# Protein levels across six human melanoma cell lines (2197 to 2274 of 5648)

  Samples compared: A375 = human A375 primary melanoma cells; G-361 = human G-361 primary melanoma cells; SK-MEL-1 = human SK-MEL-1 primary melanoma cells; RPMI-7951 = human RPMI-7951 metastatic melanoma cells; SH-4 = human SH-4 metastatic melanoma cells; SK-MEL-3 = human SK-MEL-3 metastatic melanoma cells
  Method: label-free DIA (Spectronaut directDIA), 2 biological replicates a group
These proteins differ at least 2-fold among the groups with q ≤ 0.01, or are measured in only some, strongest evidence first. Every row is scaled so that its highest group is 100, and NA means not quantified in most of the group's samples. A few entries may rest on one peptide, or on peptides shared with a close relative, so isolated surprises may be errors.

  Zinc finger protein 593 (ZNF593) [O00488]: A375 = 56, G-361 = 78, SK-MEL-1 = 53, RPMI-7951 = 27, SH-4 = 43, SK-MEL-3 = 100
  Nucleolar RNA helicase 2 (DDX21) [Q9NR30]: A375 = 81, G-361 = 41, SK-MEL-1 = 33, RPMI-7951 = 100, SH-4 = 59, SK-MEL-3 = 34
  PDZ and LIM domain protein 2 (PDLIM2) [Q96JY6]: A375 = 26, G-361 = 80, SK-MEL-1 = 33, RPMI-7951 = 100, SH-4 = 94, SK-MEL-3 = 86
  Autophagy-related protein 16-1 (ATG16L1) [Q676U5]: A375 = 60, G-361 = 58, SK-MEL-1 = 43, RPMI-7951 = 100, SH-4 = 29, SK-MEL-3 = 84
  Alpha-aminoadipic semialdehyde synthase, mitochondrial (AASS) [Q9UDR5]: A375 = 45, G-361 = 91, SK-MEL-1 = 30, RPMI-7951 = 45, SH-4 = 42, SK-MEL-3 = 100
  Serine/threonine-protein kinase Chk2 (CHEK2) [O96017]: A375 = 57, G-361 = 62, SK-MEL-1 = 100, RPMI-7951 = 67, SH-4 = 25, SK-MEL-3 = 56
  Sterile alpha motif domain-containing protein 9 (SAMD9) [Q5K651]: A375 = 32, G-361 = 62, SK-MEL-1 = 27, RPMI-7951 = 57, SH-4 = 50, SK-MEL-3 = 100
  Major centromere autoantigen B (CENPB) [P07199]: A375 = 49, G-361 = 44, SK-MEL-1 = 30, RPMI-7951 = 100, SH-4 = 46, SK-MEL-3 = 38
  Transcription factor Sp1 (SP1) [P08047]: A375 = 100, G-361 = 39, SK-MEL-1 = 34, RPMI-7951 = 91, SH-4 = 72, SK-MEL-3 = 28
  GTPase IMAP family member 2 (GIMAP2) [Q9UG22]: A375 = 29, G-361 = NA, SK-MEL-1 = 11, RPMI-7951 = 15, SH-4 = 32, SK-MEL-3 = 100
  Mitochondrial thiamine pyrophosphate carrier (SLC25A19) [Q9HC21]: A375 = 28, G-361 = 16, SK-MEL-1 = 30, RPMI-7951 = 20, SH-4 = 29, SK-MEL-3 = 100
  Ras-related protein Rap-2a (RAP2A) [P10114]: A375 = 24, G-361 = 54, SK-MEL-1 = 46, RPMI-7951 = 29, SH-4 = 100, SK-MEL-3 = 50
  Alpha-N-acetylgalactosaminidase (NAGA) [P17050]: A375 = 28, G-361 = 57, SK-MEL-1 = 100, RPMI-7951 = 68, SH-4 = 44, SK-MEL-3 = 48
  Phosphatidylinositol 4-kinase type 2-beta (PI4K2B) [Q8TCG2]: A375 = 20, G-361 = 26, SK-MEL-1 = 100, RPMI-7951 = 33, SH-4 = 37, SK-MEL-3 = 31
  Mitogen-activated protein kinase kinase kinase 1 (MAP3K1) [Q13233]: A375 = 20, G-361 = 27, SK-MEL-1 = 55, RPMI-7951 = 18, SH-4 = 100, SK-MEL-3 = 26
  Arf-GAP domain and FG repeat-containing protein 2 (AGFG2) [O95081]: A375 = 53, G-361 = 45, SK-MEL-1 = 56, RPMI-7951 = 25, SH-4 = 100, SK-MEL-3 = 85
  CDKN2AIP N-terminal-like protein (CDKN2AIPNL) [Q96HQ2]: A375 = 30, G-361 = 52, SK-MEL-1 = 20, RPMI-7951 = 69, SH-4 = 55, SK-MEL-3 = 100
  Neuronal calcium sensor 1 (NCS1) [P62166]: A375 = 23, G-361 = 34, SK-MEL-1 = 19, RPMI-7951 = 100, SH-4 = 34, SK-MEL-3 = 22
  Microtubule-associated protein 1A (MAP1A) [P78559]: A375 = 100, G-361 = 12, SK-MEL-1 = 77, RPMI-7951 = 64, SH-4 = 21, SK-MEL-3 = 19
  DNA-directed RNA polymerase III subunit RPC5 (POLR3E) [Q9NVU0]: A375 = 100, G-361 = 30, SK-MEL-1 = 28, RPMI-7951 = 41, SH-4 = 26, SK-MEL-3 = 29
  MLX-interacting protein (MLXIP) [Q9HAP2]: A375 = 42, G-361 = 63, SK-MEL-1 = 74, RPMI-7951 = 23, SH-4 = 65, SK-MEL-3 = 100
  TIMELESS-interacting protein (TIPIN) [Q9BVW5]: A375 = 29, G-361 = 23, SK-MEL-1 = 90, RPMI-7951 = 29, SH-4 = 100, SK-MEL-3 = 14
  Brefeldin A-inhibited guanine nucleotide-exchange protein 2 (ARFGEF2) [Q9Y6D5]: A375 = 41, G-361 = 56, SK-MEL-1 = 62, RPMI-7951 = 31, SH-4 = 45, SK-MEL-3 = 100
  Mitochondrial glutathione transporter SLC25A40 (SLC25A40) [Q8TBP6]: A375 = 21, G-361 = 17, SK-MEL-1 = 100, RPMI-7951 = 35, SH-4 = 76, SK-MEL-3 = 42
  Ras-related protein Rab-8B (RAB8B) [Q92930]: A375 = 26, G-361 = 82, SK-MEL-1 = 74, RPMI-7951 = 96, SH-4 = 58, SK-MEL-3 = 100
  Electron transfer flavoprotein regulatory factor 1 (ETFRF1) [Q6IPR1]: A375 = 41, G-361 = 20, SK-MEL-1 = 100, RPMI-7951 = 60, SH-4 = 37, SK-MEL-3 = 85
  Endoplasmic reticulum aminopeptidase 1 (ERAP1) [Q9NZ08]: A375 = 87, G-361 = 27, SK-MEL-1 = 73, RPMI-7951 = 81, SH-4 = 67, SK-MEL-3 = 100
  Calcium homeostasis modulator protein 5 (CALHM5) [Q8N5C1]: A375 = NA, G-361 = 27, SK-MEL-1 = 7, RPMI-7951 = 67, SH-4 = 100, SK-MEL-3 = 45
  Protein phosphatase 1 regulatory subunit 14A (PPP1R14A) [Q96A00]: A375 = NA, G-361 = 100, SK-MEL-1 = NA, RPMI-7951 = 11, SH-4 = NA, SK-MEL-3 = NA
  Cell cycle progression protein 1 (CCPG1) [Q9ULG6]: A375 = 13, G-361 = 49, SK-MEL-1 = 24, RPMI-7951 = 51, SH-4 = 22, SK-MEL-3 = 100
  Ubiquitin carboxyl-terminal hydrolase isozyme L5 (UCHL5) [Q9Y5K5]: A375 = 100, G-361 = 66, SK-MEL-1 = 39, RPMI-7951 = 47, SH-4 = 67, SK-MEL-3 = 31
  ATP synthase mitochondrial F1 complex assembly factor 1 (ATPAF1) [Q5TC12]: A375 = 36, G-361 = 62, SK-MEL-1 = 100, RPMI-7951 = 32, SH-4 = 77, SK-MEL-3 = 66
  Regulatory-associated protein of mTOR (RPTOR) [Q8N122]: A375 = 61, G-361 = 57, SK-MEL-1 = 83, RPMI-7951 = 29, SH-4 = 44, SK-MEL-3 = 100
  Acylphosphatase-1 (ACYP1) [P07311]: A375 = 45, G-361 = 31, SK-MEL-1 = 100, RPMI-7951 = 39, SH-4 = 84, SK-MEL-3 = 46
  Alanyl-tRNA editing protein Aarsd1 (AARSD1) [Q9BTE6]: A375 = 88, G-361 = 100, SK-MEL-1 = 100, RPMI-7951 = 31, SH-4 = 86, SK-MEL-3 = 34
  Protein CUSTOS (CUSTOS) [Q96C57]: A375 = 51, G-361 = 69, SK-MEL-1 = 100, RPMI-7951 = 45, SH-4 = 29, SK-MEL-3 = 80
  Dedicator of cytokinesis protein 4 (DOCK4) [Q8N1I0]: A375 = 33, G-361 = 36, SK-MEL-1 = 100, RPMI-7951 = 14, SH-4 = 22, SK-MEL-3 = 81
  DNA excision repair protein ERCC-5 (ERCC5) [P28715]: A375 = 100, G-361 = 62, SK-MEL-1 = 53, RPMI-7951 = 86, SH-4 = 27, SK-MEL-3 = 58
  Natural resistance-associated macrophage protein 2 (SLC11A2) [P49281]: A375 = 15, G-361 = 39, SK-MEL-1 = 49, RPMI-7951 = 15, SH-4 = 41, SK-MEL-3 = 100
  Deoxycytidylate deaminase (DCTD) [P32321]: A375 = 87, G-361 = 41, SK-MEL-1 = 61, RPMI-7951 = 30, SH-4 = 37, SK-MEL-3 = 100
  RNA polymerase I-specific transcription initiation factor RRN3 (RRN3) [Q9NYV6]: A375 = 47, G-361 = 100, SK-MEL-1 = 23, RPMI-7951 = 25, SH-4 = 22, SK-MEL-3 = 69
  Stomatin-like protein 2, mitochondrial (STOML2) [Q9UJZ1]: A375 = 100, G-361 = 31, SK-MEL-1 = 29, RPMI-7951 = 45, SH-4 = 45, SK-MEL-3 = 36
  Leucine-rich repeat serine/threonine-protein kinase 1 (LRRK1) [Q38SD2]: A375 = 37, G-361 = 100, SK-MEL-1 = 26, RPMI-7951 = 45, SH-4 = 36, SK-MEL-3 = 100
  PH domain leucine-rich repeat-containing protein phosphatase 1 (PHLPP1) [O60346]: A375 = 28, G-361 = 84, SK-MEL-1 = 69, RPMI-7951 = 12, SH-4 = 100, SK-MEL-3 = 34
  Serine/threonine-protein phosphatase 2A 65 kDa regulatory subunit A beta isoform (PPP2R1B) [P30154]: A375 = 32, G-361 = 41, SK-MEL-1 = 100, RPMI-7951 = 27, SH-4 = 79, SK-MEL-3 = 57
  Ubiquitin-related modifier 1 (URM1) [Q9BTM9]: A375 = 55, G-361 = 100, SK-MEL-1 = 31, RPMI-7951 = 43, SH-4 = 55, SK-MEL-3 = 62
  Beta/gamma crystallin domain-containing protein 1 (CRYBG1) [Q9Y4K1]: A375 = 32, G-361 = 11, SK-MEL-1 = 20, RPMI-7951 = 100, SH-4 = 7, SK-MEL-3 = 7
  Cyclin-dependent kinase 5 (CDK5) [Q00535]: A375 = 66, G-361 = 81, SK-MEL-1 = 59, RPMI-7951 = 28, SH-4 = 56, SK-MEL-3 = 100
  Transcription initiation factor IIA subunit 1 (GTF2A1) [P52655]: A375 = 75, G-361 = 32, SK-MEL-1 = 100, RPMI-7951 = 59, SH-4 = 45, SK-MEL-3 = 33
  Nuclear pore complex protein Nup50 (NUP50) [Q9UKX7]: A375 = 25, G-361 = 31, SK-MEL-1 = 50, RPMI-7951 = 30, SH-4 = 100, SK-MEL-3 = 21
  Lipoamide acyltransferase component of branched-chain alpha-keto acid dehydrogenase complex, mitochondrial (DBT) [P11182]: A375 = 100, G-361 = 65, SK-MEL-1 = 29, RPMI-7951 = 86, SH-4 = 55, SK-MEL-3 = 99
  Calponin-3 (CNN3) [Q15417]: A375 = 34, G-361 = 32, SK-MEL-1 = 36, RPMI-7951 = 100, SH-4 = 29, SK-MEL-3 = 87
  Phosphatidylinositol 4-kinase beta (PI4KB) [Q9UBF8]: A375 = 59, G-361 = 100, SK-MEL-1 = 41, RPMI-7951 = 27, SH-4 = 81, SK-MEL-3 = 77
  Rho guanine nucleotide exchange factor 10 (ARHGEF10) [O15013]: A375 = 41, G-361 = 34, SK-MEL-1 = 27, RPMI-7951 = 100, SH-4 = 93, SK-MEL-3 = 72
  von Willebrand factor A domain-containing protein 8 (VWA8) [A3KMH1]: A375 = 28, G-361 = 55, SK-MEL-1 = 100, RPMI-7951 = 43, SH-4 = 85, SK-MEL-3 = 41
  Band 4.1-like protein 5 (EPB41L5) [Q9HCM4]: A375 = 27, G-361 = 93, SK-MEL-1 = 55, RPMI-7951 = 27, SH-4 = 100, SK-MEL-3 = 45
  Chromosome transmission fidelity protein 18 homolog (CHTF18) [Q8WVB6]: A375 = 100, G-361 = 29, SK-MEL-1 = 66, RPMI-7951 = 64, SH-4 = 54, SK-MEL-3 = 44
  ATP-dependent 6-phosphofructokinase, muscle type (PFKM) [P08237]: A375 = 57, G-361 = 85, SK-MEL-1 = 100, RPMI-7951 = 31, SH-4 = 70, SK-MEL-3 = 94
  Pleckstrin homology domain-containing family G member 1 (PLEKHG1) [Q9ULL1]: A375 = 22, G-361 = 49, SK-MEL-1 = 100, RPMI-7951 = NA, SH-4 = NA, SK-MEL-3 = 13
  UBX domain-containing protein 6 (UBXN6) [Q9BZV1]: A375 = 100, G-361 = 70, SK-MEL-1 = 55, RPMI-7951 = 55, SH-4 = 59, SK-MEL-3 = 29
  Zinc finger and BTB domain-containing protein 10 (ZBTB10) [Q96DT7]: A375 = 21, G-361 = 24, SK-MEL-1 = 31, RPMI-7951 = 18, SH-4 = 100, SK-MEL-3 = 14
  Protein ITPRID2 (ITPRID2) [P28290]: A375 = 100, G-361 = 43, SK-MEL-1 = 32, RPMI-7951 = 47, SH-4 = 34, SK-MEL-3 = 39
  Protrudin (ZFYVE27) [Q5T4F4]: A375 = 62, G-361 = 55, SK-MEL-1 = 100, RPMI-7951 = NA, SH-4 = 10, SK-MEL-3 = NA
  Protein bicaudal D homolog 2 (BICD2) [Q8TD16]: A375 = 30, G-361 = 100, SK-MEL-1 = 34, RPMI-7951 = 43, SH-4 = 35, SK-MEL-3 = 49
  MARCKS-related protein (MARCKSL1) [P49006]: A375 = 79, G-361 = 38, SK-MEL-1 = 89, RPMI-7951 = 30, SH-4 = 100, SK-MEL-3 = 44
  Ras and Rab interactor 1 (RIN1) [Q13671]: A375 = 58, G-361 = 46, SK-MEL-1 = 28, RPMI-7951 = 100, SH-4 = 35, SK-MEL-3 = 48
  Peroxisomal biogenesis factor 3 (PEX3) [P56589]: A375 = 77, G-361 = 100, SK-MEL-1 = 59, RPMI-7951 = 49, SH-4 = 30, SK-MEL-3 = 74
  Glucosidase 2 subunit beta (PRKCSH) [P14314]: A375 = 100, G-361 = 30, SK-MEL-1 = 41, RPMI-7951 = 80, SH-4 = 45, SK-MEL-3 = 72
  Selenide, water dikinase 1 (SEPHS1) [P49903]: A375 = 64, G-361 = 44, SK-MEL-1 = 51, RPMI-7951 = 100, SH-4 = 57, SK-MEL-3 = 30
  Adenylyl cyclase-associated protein 2 (CAP2) [P40123]: A375 = 30, G-361 = 100, SK-MEL-1 = 53, RPMI-7951 = 92, SH-4 = 92, SK-MEL-3 = 65
  AH receptor-interacting protein (AIP) [O00170]: A375 = 100, G-361 = 31, SK-MEL-1 = 66, RPMI-7951 = 55, SH-4 = 61, SK-MEL-3 = 41
  Nuclear mitotic apparatus protein 1 (NUMA1) [Q14980]: A375 = 57, G-361 = 29, SK-MEL-1 = 59, RPMI-7951 = 100, SH-4 = 37, SK-MEL-3 = 43
  Retinol dehydrogenase 11 (RDH11) [Q8TC12]: A375 = 20, G-361 = 30, SK-MEL-1 = 23, RPMI-7951 = 50, SH-4 = 46, SK-MEL-3 = 100
  Gamma-adducin (ADD3) [Q9UEY8]: A375 = 58, G-361 = 43, SK-MEL-1 = 100, RPMI-7951 = 79, SH-4 = 75, SK-MEL-3 = 27
  Tafazzin (TAFAZZIN) [Q16635]: A375 = 43, G-361 = 100, SK-MEL-1 = 50, RPMI-7951 = 61, SH-4 = 10, SK-MEL-3 = NA
  Tubulin-specific chaperone A (TBCA) [O75347]: A375 = 59, G-361 = 67, SK-MEL-1 = 85, RPMI-7951 = 28, SH-4 = 100, SK-MEL-3 = 53
  Adenine phosphoribosyltransferase (APRT) [P07741]: A375 = 74, G-361 = 61, SK-MEL-1 = 100, RPMI-7951 = 33, SH-4 = 76, SK-MEL-3 = 39
  Chromodomain Y-like protein (CDYL) [Q9Y232]: A375 = 26, G-361 = 47, SK-MEL-1 = 100, RPMI-7951 = 64, SH-4 = 48, SK-MEL-3 = 25